Protein levels over a time course of auxin-induced CTCF degradation in human SEM leukemia cells

Human SEM B-ALL cells with an auxin-inducible degron on both CTCF alleles were left untreated or exposed to 500 µM indole-3-acetic acid (auxin) for 12, 24 or 48 hours. Auxin lets the plant F-box protein OsTIR1 recruit the tagged CTCF to a ubiquitin ligase, which leads to its rapid proteasomal degradation. CTCF binds insulator sites and anchors chromatin loops, so its loss is expected to alter chromatin organization and downstream gene expression.

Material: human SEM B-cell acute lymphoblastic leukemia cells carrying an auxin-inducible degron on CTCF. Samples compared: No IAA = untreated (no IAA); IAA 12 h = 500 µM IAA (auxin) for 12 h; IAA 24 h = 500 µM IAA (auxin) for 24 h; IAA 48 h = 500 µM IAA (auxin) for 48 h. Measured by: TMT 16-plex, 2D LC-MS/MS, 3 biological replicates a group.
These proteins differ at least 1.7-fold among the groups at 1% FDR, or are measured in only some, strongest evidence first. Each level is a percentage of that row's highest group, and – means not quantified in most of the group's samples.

• CDKAL1 – Threonylcarbamoyladenosine tRNA methylthiotransferase [Q5VV42] | No IAA = 100, IAA 12 h = 53, IAA 24 h = 32, IAA 48 h = 22
• FAM117B – Protein FAM117B [Q6P1L5] | No IAA = 100, IAA 12 h = 60, IAA 24 h = 40, IAA 48 h = 33
• ARHGAP15 – Rho GTPase-activating protein 15 [Q53QZ3] | No IAA = 100, IAA 12 h = 70, IAA 24 h = 54, IAA 48 h = 36
• ZRANB3 – DNA annealing helicase and endonuclease ZRANB3 [Q5FWF4] | No IAA = 100, IAA 12 h = 39, IAA 24 h = 29, IAA 48 h = 24
• NQO1 – NAD(P)H dehydrogenase [quinone] 1 [P15559] | No IAA = 28, IAA 12 h = 42, IAA 24 h = 72, IAA 48 h = 100
• DIAPH3 – Protein diaphanous homolog 3 [Q9NSV4] | No IAA = 100, IAA 12 h = 64, IAA 24 h = 49, IAA 48 h = 41
• ADGRL3 – Adhesion G protein-coupled receptor L3 [Q9HAR2] | No IAA = 100, IAA 12 h = 61, IAA 24 h = 42, IAA 48 h = 36
• FBN2 – Fibrillin-2 [P35556] | No IAA = 100, IAA 12 h = 38, IAA 24 h = 29, IAA 48 h = 29
• SMYD3 – Histone-lysine N-methyltransferase SMYD3 [Q9H7B4] | No IAA = 100, IAA 12 h = 73, IAA 24 h = 58, IAA 48 h = 36
• ZNF185 – Zinc finger protein 185 [O15231] | No IAA = 26, IAA 12 h = 35, IAA 24 h = 50, IAA 48 h = 100
• ALOX5AP – Arachidonate 5-lipoxygenase-activating protein [P20292] | No IAA = 27, IAA 12 h = 34, IAA 24 h = 47, IAA 48 h = 100
• DOK2 – Docking protein 2 [O60496] | No IAA = 30, IAA 12 h = 40, IAA 24 h = 71, IAA 48 h = 100
• PARD3 – Partitioning defective 3 homolog [Q8TEW0] | No IAA = 100, IAA 12 h = 73, IAA 24 h = 58, IAA 48 h = 46
• KCNQ5 – Potassium voltage-gated channel subfamily KQT member 5 [Q9NR82] | No IAA = 100, IAA 12 h = 70, IAA 24 h = 55, IAA 48 h = 42
• GLIPR2 – Golgi-associated plant pathogenesis-related protein 1 [Q9H4G4] | No IAA = 41, IAA 12 h = 48, IAA 24 h = 66, IAA 48 h = 100
• GNG11 – Guanine nucleotide-binding protein G(I)/G(S)/G(O) subunit gamma-11 [P61952] | No IAA = 36, IAA 12 h = 56, IAA 24 h = 71, IAA 48 h = 100
• ADGRE2 – Adhesion G protein-coupled receptor E2 [Q9UHX3] | No IAA = 44, IAA 12 h = 54, IAA 24 h = 82, IAA 48 h = 100
• SIGLEC10 – Sialic acid-binding Ig-like lectin 10 [E9PL79] | No IAA = 40, IAA 12 h = 61, IAA 24 h = 91, IAA 48 h = 100
• FOXD2 – Forkhead box protein D2 [O60548] | No IAA = 33, IAA 12 h = 73, IAA 24 h = 92, IAA 48 h = 100
• HNF4G – Hepatocyte nuclear factor 4-gamma [Q14541] | No IAA = 100, IAA 12 h = 65, IAA 24 h = 53, IAA 48 h = 41
• SLC7A2 – Cationic amino acid transporter 2 [P52569] | No IAA = 100, IAA 12 h = 69, IAA 24 h = 47, IAA 48 h = 41
• EPHX1 – Epoxide hydrolase 1 [P07099] | No IAA = 40, IAA 12 h = 40, IAA 24 h = 77, IAA 48 h = 100
• RRBP1 – p180/ribosome receptor [A7BI36] | No IAA = 47, IAA 12 h = 57, IAA 24 h = 70, IAA 48 h = 100
• BAG3 – BAG family molecular chaperone regulator 3 [O95817] | No IAA = 43, IAA 12 h = 64, IAA 24 h = 100, IAA 48 h = 98
• CAMKMT – Calmodulin-lysine N-methyltransferase [Q7Z624] | No IAA = 100, IAA 12 h = 71, IAA 24 h = 60, IAA 48 h = 44
• APP – Amyloid-beta precursor protein [P05067] | No IAA = 100, IAA 12 h = 54, IAA 24 h = 45, IAA 48 h = 45
• KDM4C – Lysine-specific demethylase 4C [Q9H3R0] | No IAA = 100, IAA 12 h = 62, IAA 24 h = 50, IAA 48 h = 47
• DNAJB2 – DnaJ homolog subfamily B member 2 [P25686] | No IAA = 40, IAA 12 h = 48, IAA 24 h = 67, IAA 48 h = 100
• VPS13B – Intermembrane lipid transfer protein VPS13B [Q7Z7G8] | No IAA = 100, IAA 12 h = 63, IAA 24 h = 54, IAA 48 h = 49
• CCDC91 – Coiled-coil domain-containing protein 91 [Q7Z6B0] | No IAA = 100, IAA 12 h = 77, IAA 24 h = 63, IAA 48 h = 49
• ELP4 – Elongator complex protein 4 [Q96EB1] | No IAA = 100, IAA 12 h = 74, IAA 24 h = 60, IAA 48 h = 51
• KALRN – Kalirin [O60229] | No IAA = 100, IAA 12 h = 73, IAA 24 h = 58, IAA 48 h = 47
• NCF2 – Neutrophil cytosol factor 2 [P19878] | No IAA = 30, IAA 12 h = 41, IAA 24 h = 63, IAA 48 h = 100
• IRF9 – Interferon regulatory factor 9 [Q00978] | No IAA = 48, IAA 12 h = 66, IAA 24 h = 87, IAA 48 h = 100
• ROBO2 – Roundabout homolog 2 [Q9HCK4] | No IAA = 100, IAA 12 h = 74, IAA 24 h = 55, IAA 48 h = 46
• DIAPH2 – Protein diaphanous homolog 2 [O60879] | No IAA = 100, IAA 12 h = 71, IAA 24 h = 64, IAA 48 h = 51
• WDR70 – WD repeat-containing protein 70 [Q9NW82] | No IAA = 100, IAA 12 h = 78, IAA 24 h = 64, IAA 48 h = 52
• HMOX1 – Heme oxygenase 1 [P09601] | No IAA = 45, IAA 12 h = 50, IAA 24 h = 74, IAA 48 h = 100
• ARB2A – Cotranscriptional regulator ARB2A [Q8WUF8] | No IAA = 100, IAA 12 h = 82, IAA 24 h = 58, IAA 48 h = 46
• HNF4A – Hepatocyte nuclear factor 4-alpha [P41235] | No IAA = 100, IAA 12 h = 67, IAA 24 h = 55, IAA 48 h = 44
• UBE2E2 – Ubiquitin-conjugating enzyme E2 E2 [Q96LR5] | No IAA = 100, IAA 12 h = 55, IAA 24 h = 51, IAA 48 h = 37
• PAWR – PRKC apoptosis WT1 regulator protein [Q96IZ0] | No IAA = 100, IAA 12 h = 79, IAA 24 h = 60, IAA 48 h = 52
• METAP1 – Methionine aminopeptidase 1 [P53582] | No IAA = 100, IAA 12 h = 77, IAA 24 h = 54, IAA 48 h = 50
• SPIDR – DNA repair-scaffolding protein [Q14159] | No IAA = 100, IAA 12 h = 68, IAA 24 h = 63, IAA 48 h = 53
• LIMK1 – LIM domain kinase 1 [P53667] | No IAA = 53, IAA 12 h = 60, IAA 24 h = 71, IAA 48 h = 100
• LPIN1 – Phosphatidate phosphatase LPIN1 [Q14693] | No IAA = 50, IAA 12 h = 61, IAA 24 h = 76, IAA 48 h = 100
• RABGAP1L – Rab GTPase-activating protein 1-like [Q5R372] | No IAA = 100, IAA 12 h = 72, IAA 24 h = 60, IAA 48 h = 44
• Q59EM2 – PH domain-containing protein | No IAA = 100, IAA 12 h = 69, IAA 24 h = 56, IAA 48 h = 48
• EXOC4 – Exocyst complex component 4 [Q96A65] | No IAA = 100, IAA 12 h = 79, IAA 24 h = 70, IAA 48 h = 56
• ROBO1 – Roundabout homolog 1 [Q9Y6N7] | No IAA = 100, IAA 12 h = 72, IAA 24 h = 56, IAA 48 h = 50
• TBC1D5 – TBC1 domain family member 5 [Q92609] | No IAA = 100, IAA 12 h = 81, IAA 24 h = 67, IAA 48 h = 56
• XRCC4 – DNA repair protein XRCC4 [Q13426] | No IAA = 100, IAA 12 h = 78, IAA 24 h = 66, IAA 48 h = 54
• UTRN – Utrophin [P46939] | No IAA = 100, IAA 12 h = 76, IAA 24 h = 65, IAA 48 h = 57
• WRN – Bifunctional 3'-5' exonuclease/ATP-dependent helicase WRN [Q14191] | No IAA = 100, IAA 12 h = 82, IAA 24 h = 65, IAA 48 h = 54
• CD109 – CD109 antigen [Q6YHK3] | No IAA = 100, IAA 12 h = 74, IAA 24 h = 58, IAA 48 h = 54
• CCHCR1_31124822_17aa_1 | No IAA = 42, IAA 12 h = 51, IAA 24 h = 52, IAA 48 h = 100
• TFE3 – Transcription factor E3 [P19532] | No IAA = 57, IAA 12 h = 74, IAA 24 h = 87, IAA 48 h = 100
• SLC19A1 – Reduced folate transporter [P41440] | No IAA = 100, IAA 12 h = 83, IAA 24 h = 67, IAA 48 h = 53
• PDSS2 – All trans-polyprenyl-diphosphate synthase PDSS2 [Q86YH6] | No IAA = 100, IAA 12 h = 82, IAA 24 h = 67, IAA 48 h = 56
• ERMP1 – Endoplasmic reticulum metallopeptidase 1 [Q7Z2K6] | No IAA = 41, IAA 12 h = 51, IAA 24 h = 68, IAA 48 h = 100
• PTPRG – Receptor-type tyrosine-protein phosphatase gamma [P23470] | No IAA = 100, IAA 12 h = 79, IAA 24 h = 65, IAA 48 h = 48
• CAPN5 – Calpain-5 [O15484] | No IAA = 45, IAA 12 h = 54, IAA 24 h = 66, IAA 48 h = 100
• IFIT2 – Interferon-induced protein with tetratricopeptide repeats 2 [P09913] | No IAA = 51, IAA 12 h = 71, IAA 24 h = 89, IAA 48 h = 100
• PPM1L – Protein phosphatase 1L [Q5SGD2] | No IAA = 100, IAA 12 h = 72, IAA 24 h = 57, IAA 48 h = 55
• SLC38A5 – Sodium-coupled neutral amino acid transporter 5 [Q8WUX1] | No IAA = 100, IAA 12 h = 79, IAA 24 h = 65, IAA 48 h = 43
• ZNF680_64023331_17aa | No IAA = 100, IAA 12 h = 53, IAA 24 h = 37, IAA 48 h = 34
• CEP89_33462819_90aa | No IAA = 39, IAA 12 h = 53, IAA 24 h = 59, IAA 48 h = 100
• CDH11_65155865_54aa | No IAA = 39, IAA 12 h = 53, IAA 24 h = 72, IAA 48 h = 100
• MAPKBP1 – Mitogen-activated protein kinase-binding protein 1 [O60336] | No IAA = 51, IAA 12 h = 65, IAA 24 h = 83, IAA 48 h = 100
• GBP2 – Guanylate-binding protein 2 [P32456] | No IAA = 43, IAA 12 h = 55, IAA 24 h = 78, IAA 48 h = 100
• LPP – Lipoma-preferred partner [Q93052] | No IAA = 100, IAA 12 h = 82, IAA 24 h = 70, IAA 48 h = 56
• ABCD1 – ATP-binding cassette sub-family D member 1 [P33897] | No IAA = 55, IAA 12 h = 61, IAA 24 h = 76, IAA 48 h = 100
• MAP7 – Ensconsin [Q14244] | No IAA = 44, IAA 12 h = 52, IAA 24 h = 55, IAA 48 h = 100
• GRIP1 – Glutamate receptor-interacting protein 1 [Q9Y3R0] | No IAA = 100, IAA 12 h = 75, IAA 24 h = 62, IAA 48 h = 53
• IFRD1 – Interferon-related developmental regulator 1 [O00458] | No IAA = 51, IAA 12 h = 89, IAA 24 h = 100, IAA 48 h = 87
• GPT2 – Alanine aminotransferase 2 [Q8TD30] | No IAA = 83, IAA 12 h = 100, IAA 24 h = 76, IAA 48 h = 56
• CKLF_66586572_17aa | No IAA = 57, IAA 12 h = 66, IAA 24 h = 73, IAA 48 h = 100
• PIR – Pirin [O00625] | No IAA = 55, IAA 12 h = 64, IAA 24 h = 82, IAA 48 h = 100
• LRBA – Lipopolysaccharide-responsive and beige-like anchor protein [P50851] | No IAA = 100, IAA 12 h = 81, IAA 24 h = 71, IAA 48 h = 56
• VWA5A – von Willebrand factor A domain-containing protein 5A [O00534] | No IAA = 44, IAA 12 h = 51, IAA 24 h = 70, IAA 48 h = 100
• TFAP4 – Transcription factor AP-4 [Q01664] | No IAA = 100, IAA 12 h = 83, IAA 24 h = 69, IAA 48 h = 57
• PRELID1 – PRELI domain-containing protein 1, mitochondrial [Q9Y255] | No IAA = 100, IAA 12 h = 70, IAA 24 h = 57, IAA 48 h = 55
• CDIP1_4564079_169aa | No IAA = 51, IAA 12 h = 61, IAA 24 h = 65, IAA 48 h = 100
• CDK16_47078210_548aa | No IAA = 56, IAA 12 h = 78, IAA 24 h = 75, IAA 48 h = 100
• CAMK4 – Calcium/calmodulin-dependent protein kinase type IV [Q16566] | No IAA = 100, IAA 12 h = 73, IAA 24 h = 62, IAA 48 h = 53
• SLC26A6 – Solute carrier family 26 member 6 [Q9BXS9] | No IAA = 55, IAA 12 h = 69, IAA 24 h = 84, IAA 48 h = 100
• PDLIM5 – PDZ and LIM domain protein 5 [Q96HC4] | No IAA = 100, IAA 12 h = 69, IAA 24 h = 55, IAA 48 h = 51
• APOBR – Apolipoprotein B receptor [Q0VD83] | No IAA = 51, IAA 12 h = 57, IAA 24 h = 72, IAA 48 h = 100
• C18orf32 – UPF0729 protein C18orf32 [Q8TCD1] | No IAA = 54, IAA 12 h = 67, IAA 24 h = 77, IAA 48 h = 100
• CDK4_58146074_38aa | No IAA = 41, IAA 12 h = 57, IAA 24 h = 64, IAA 48 h = 100
• F11R – Junctional adhesion molecule A [Q9Y624] | No IAA = 55, IAA 12 h = 67, IAA 24 h = 80, IAA 48 h = 100
• TRUB2 – Pseudouridylate synthase TRUB2, mitochondrial [O95900] | No IAA = 100, IAA 12 h = 83, IAA 24 h = 72, IAA 48 h = 57
• TDRKH – Tudor and KH domain-containing protein [Q9Y2W6] | No IAA = 57, IAA 12 h = 73, IAA 24 h = 86, IAA 48 h = 100
• OCIAD2 – OCIA domain-containing protein 2 [Q56VL3] | No IAA = 39, IAA 12 h = 36, IAA 24 h = 46, IAA 48 h = 100
• CACNB3 – Voltage-dependent L-type calcium channel subunit beta-3 [P54284] | No IAA = 58, IAA 12 h = 77, IAA 24 h = 98, IAA 48 h = 100
• SUMF1 – Formylglycine-generating enzyme [Q8NBK3] | No IAA = 100, IAA 12 h = 77, IAA 24 h = 65, IAA 48 h = 49
• GPHN – Gephyrin [Q9NQX3] | No IAA = 100, IAA 12 h = 75, IAA 24 h = 70, IAA 48 h = 56
• BIN2 – Bridging integrator 2 [Q9UBW5] | No IAA = 50, IAA 12 h = 57, IAA 24 h = 73, IAA 48 h = 100
• R3HDM4 – R3H domain-containing protein 4 [Q96D70] | No IAA = 44, IAA 12 h = 63, IAA 24 h = 90, IAA 48 h = 100
• MAPT – Microtubule-associated protein tau [P10636] | No IAA = 50, IAA 12 h = 56, IAA 24 h = 78, IAA 48 h = 100
• RAB33B – Ras-related protein Rab-33B [Q9H082] | No IAA = 51, IAA 12 h = 56, IAA 24 h = 65, IAA 48 h = 100
• MOB3B – MOB kinase activator 3B [Q86TA1] | No IAA = 53, IAA 12 h = 56, IAA 24 h = 72, IAA 48 h = 100
• POFUT1 – GDP-fucose protein O-fucosyltransferase 1 [Q9H488] | No IAA = 42, IAA 12 h = 44, IAA 24 h = 45, IAA 48 h = 100
• ERCC8 – DNA excision repair protein ERCC-8 [Q13216] | No IAA = 100, IAA 12 h = 82, IAA 24 h = 61, IAA 48 h = 55
• PTPN14 – Tyrosine-protein phosphatase non-receptor type 14 [Q15678] | No IAA = 100, IAA 12 h = 67, IAA 24 h = 50, IAA 48 h = 49
• COMMD5_146078332_37aa | No IAA = 38, IAA 12 h = 53, IAA 24 h = 62, IAA 48 h = 100
• LSM11 – U7 snRNA-associated Sm-like protein LSm11 [P83369] | No IAA = 54, IAA 12 h = 72, IAA 24 h = 81, IAA 48 h = 100
• CERS6_169312905_22aa | No IAA = 46, IAA 12 h = 63, IAA 24 h = 63, IAA 48 h = 100
• CDCA7 – Cell division cycle-associated protein 7 [Q9BWT1] | No IAA = 100, IAA 12 h = 86, IAA 24 h = 66, IAA 48 h = 58
• MID1IP1 – Mid1-interacting protein 1 [Q9NPA3] | No IAA = 100, IAA 12 h = 82, IAA 24 h = 74, IAA 48 h = 55
• IVNS1ABP – Influenza virus NS1A-binding protein [Q9Y6Y0] | No IAA = 100, IAA 12 h = 71, IAA 24 h = 64, IAA 48 h = 56
• TAPT1 – Transmembrane anterior posterior transformation protein 1 homolog [Q6NXT6] | No IAA = 42, IAA 12 h = 43, IAA 24 h = 58, IAA 48 h = 100
• CD36_80253479_13aa | No IAA = 53, IAA 12 h = 71, IAA 24 h = 75, IAA 48 h = 100
• DZIP3 – E3 ubiquitin-protein ligase DZIP3 [Q86Y13] | No IAA = 100, IAA 12 h = 74, IAA 24 h = 56, IAA 48 h = 66
• MSRA – Mitochondrial peptide methionine sulfoxide reductase [Q9UJ68] | No IAA = 100, IAA 12 h = 94, IAA 24 h = 74, IAA 48 h = 55
• SCARF1 – Scavenger receptor class F member 1 [Q14162] | No IAA = 47, IAA 12 h = 82, IAA 24 h = 79, IAA 48 h = 100
• ERO1B – ERO1-like protein beta [Q86YB8] | No IAA = 54, IAA 12 h = 58, IAA 24 h = 74, IAA 48 h = 100
• MYO1G – Unconventional myosin-Ig [B0I1T2] | No IAA = 54, IAA 12 h = 61, IAA 24 h = 76, IAA 48 h = 100
• DMWD – Dystrophia myotonica WD repeat-containing protein [Q09019] | No IAA = 54, IAA 12 h = 83, IAA 24 h = 72, IAA 48 h = 100
• KANK2 – KN motif and ankyrin repeat domain-containing protein 2 [Q63ZY3] | No IAA = 56, IAA 12 h = 71, IAA 24 h = 94, IAA 48 h = 100
• NSUN6 – tRNA (cytosine(72)-C(5))-methyltransferase NSUN6 [Q8TEA1] | No IAA = 100, IAA 12 h = 84, IAA 24 h = 66, IAA 48 h = 56
• RSRC1 – Serine/Arginine-related protein 53 [Q96IZ7] | No IAA = 100, IAA 12 h = 65, IAA 24 h = 57, IAA 48 h = 46
• TRHDE – Thyrotropin-releasing hormone-degrading ectoenzyme [Q9UKU6] | No IAA = 100, IAA 12 h = 61, IAA 24 h = 51, IAA 48 h = 52
• AMER1 – APC membrane recruitment protein 1 [Q5JTC6] | No IAA = 100, IAA 12 h = 78, IAA 24 h = 68, IAA 48 h = 55
• CCNI_77996936_24aa | No IAA = 48, IAA 12 h = 61, IAA 24 h = 73, IAA 48 h = 100
• STING1 – Stimulator of interferon genes protein [Q86WV6] | No IAA = 47, IAA 12 h = 60, IAA 24 h = 72, IAA 48 h = 100
• RAB37 – Ras-related protein Rab-37 [Q96AX2] | No IAA = 52, IAA 12 h = 58, IAA 24 h = 72, IAA 48 h = 100
• CRIP1 – Cysteine-rich protein 1 [P50238] | No IAA = 52, IAA 12 h = 63, IAA 24 h = 78, IAA 48 h = 100
• CD38 – ADP-ribosyl cyclase/cyclic ADP-ribose hydrolase 1 [P28907] | No IAA = 45, IAA 12 h = 55, IAA 24 h = 62, IAA 48 h = 100
• B4DTK3 – cDNA FLJ57891, highly similar to Tropomyosin beta chain | No IAA = 52, IAA 12 h = 54, IAA 24 h = 78, IAA 48 h = 100
• HERC3 – Probable E3 ubiquitin-protein ligase HERC3 [Q15034] | No IAA = 100, IAA 12 h = 66, IAA 24 h = 57, IAA 48 h = 65
• ADA2 – Adenosine deaminase 2 [Q9NZK5] | No IAA = 57, IAA 12 h = 57, IAA 24 h = 68, IAA 48 h = 100
• ABHD3 – Phospholipase ABHD3 [Q8WU67] | No IAA = 53, IAA 12 h = 69, IAA 24 h = 92, IAA 48 h = 100
• CEMIP2 – Cell surface hyaluronidase CEMIP2 [Q9UHN6] | No IAA = 56, IAA 12 h = 63, IAA 24 h = 76, IAA 48 h = 100
• CNDP2_72167226_134aa | No IAA = 47, IAA 12 h = 62, IAA 24 h = 66, IAA 48 h = 100
• CPEB4_173316105_18aa | No IAA = 55, IAA 12 h = 69, IAA 24 h = 74, IAA 48 h = 100
• LOC402478 – Similar to RP9 protein [A0A090N8G7] | No IAA = 100, IAA 12 h = 83, IAA 24 h = 78, IAA 48 h = 57
• Q59FC9 – Enigma homolog | No IAA = 100, IAA 12 h = 74, IAA 24 h = 59, IAA 48 h = 55
• SEMA4A – Semaphorin-4A [Q9H3S1] | No IAA = 55, IAA 12 h = 51, IAA 24 h = 80, IAA 48 h = 100
• MOB3A – MOB kinase activator 3A [Q96BX8] | No IAA = 53, IAA 12 h = 62, IAA 24 h = 77, IAA 48 h = 100
• ANKLE1 – ANKLE1 protein [A0JLW0] | No IAA = 100, IAA 12 h = 84, IAA 24 h = 74, IAA 48 h = 58
• ZNF703 – Zinc finger protein 703 [Q9H7S9] | No IAA = 53, IAA 12 h = 76, IAA 24 h = 91, IAA 48 h = 100
• GPAT3 – Glycerol-3-phosphate acyltransferase 3 [Q53EU6] | No IAA = 47, IAA 12 h = 59, IAA 24 h = 91, IAA 48 h = 100
• PSTPIP1 – Proline-serine-threonine phosphatase-interacting protein 1 [O43586] | No IAA = 53, IAA 12 h = 66, IAA 24 h = 77, IAA 48 h = 100
• UBR3 – E3 ubiquitin-protein ligase UBR3 [Q6ZT12] | No IAA = 100, IAA 12 h = 69, IAA 24 h = 56, IAA 48 h = 62
• ALCAM – CD166 antigen [Q13740] | No IAA = 100, IAA 12 h = 81, IAA 24 h = 66, IAA 48 h = 57
• CDK11A_1677193_42aa | No IAA = 57, IAA 12 h = 63, IAA 24 h = 69, IAA 48 h = 100
• NAA80 – N-alpha-acetyltransferase 80 [Q93015] | No IAA = 55, IAA 12 h = 49, IAA 24 h = 66, IAA 48 h = 100
• HELZ2 – 3'-5' exoribonuclease HELZ2 [Q9BYK8] | No IAA = 51, IAA 12 h = 71, IAA 24 h = 87, IAA 48 h = 100
• GPSM2 – G-protein-signaling modulator 2 [P81274] | No IAA = 51, IAA 12 h = 56, IAA 24 h = 75, IAA 48 h = 100
• CD79B – B-cell antigen receptor complex-associated protein beta chain [P40259] | No IAA = 55, IAA 12 h = 78, IAA 24 h = 92, IAA 48 h = 100
• CAMK1D – Calcium/calmodulin-dependent protein kinase type 1D [Q8IU85] | No IAA = 100, IAA 12 h = 71, IAA 24 h = 64, IAA 48 h = 57
• COL1A1 – Collagen alpha-1(I) chain [P02452] | No IAA = 52, IAA 12 h = 64, IAA 24 h = 67, IAA 48 h = 100
• ABCC5 – ATP-binding cassette sub-family C member 5 [O15440] | No IAA = 54, IAA 12 h = 70, IAA 24 h = 80, IAA 48 h = 100
• TYSND1 – Peroxisomal leader peptide-processing protease [Q2T9J0] | No IAA = 52, IAA 12 h = 54, IAA 24 h = 73, IAA 48 h = 100
• SLAMF1 – Signaling lymphocytic activation molecule [Q13291] | No IAA = 56, IAA 12 h = 66, IAA 24 h = 71, IAA 48 h = 100
• SPATA33 – Spermatogenesis-associated protein 33 [Q96N06] | No IAA = 54, IAA 12 h = 56, IAA 24 h = 65, IAA 48 h = 100
• CD63 – CD63 antigen [P08962] | No IAA = 64, IAA 12 h = 56, IAA 24 h = 84, IAA 48 h = 100
• CLIP3_36523650_575aa | No IAA = 55, IAA 12 h = 65, IAA 24 h = 73, IAA 48 h = 100
• GBP1 – Guanylate-binding protein 1 [P32455] | No IAA = 56, IAA 12 h = 65, IAA 24 h = 80, IAA 48 h = 100
• YAF2 – YY1-associated factor 2 [Q8IY57] | No IAA = 87, IAA 12 h = 100, IAA 24 h = 57, IAA 48 h = 68
• MIF4GD – MIF4G domain-containing protein [A9UHW6] | No IAA = 100, IAA 12 h = 88, IAA 24 h = 80, IAA 48 h = 57

Most varying proteins change steadily with exposure time rather than jumping at a single point. CDKAL1, ZRANB3 and FAM117B fall progressively, while NQO1, ZNF185 and DOK2 rise. Auxin itself is an indole compound that can engage xenobiotic-response pathways, so some induced proteins may reflect the treatment rather than CTCF loss.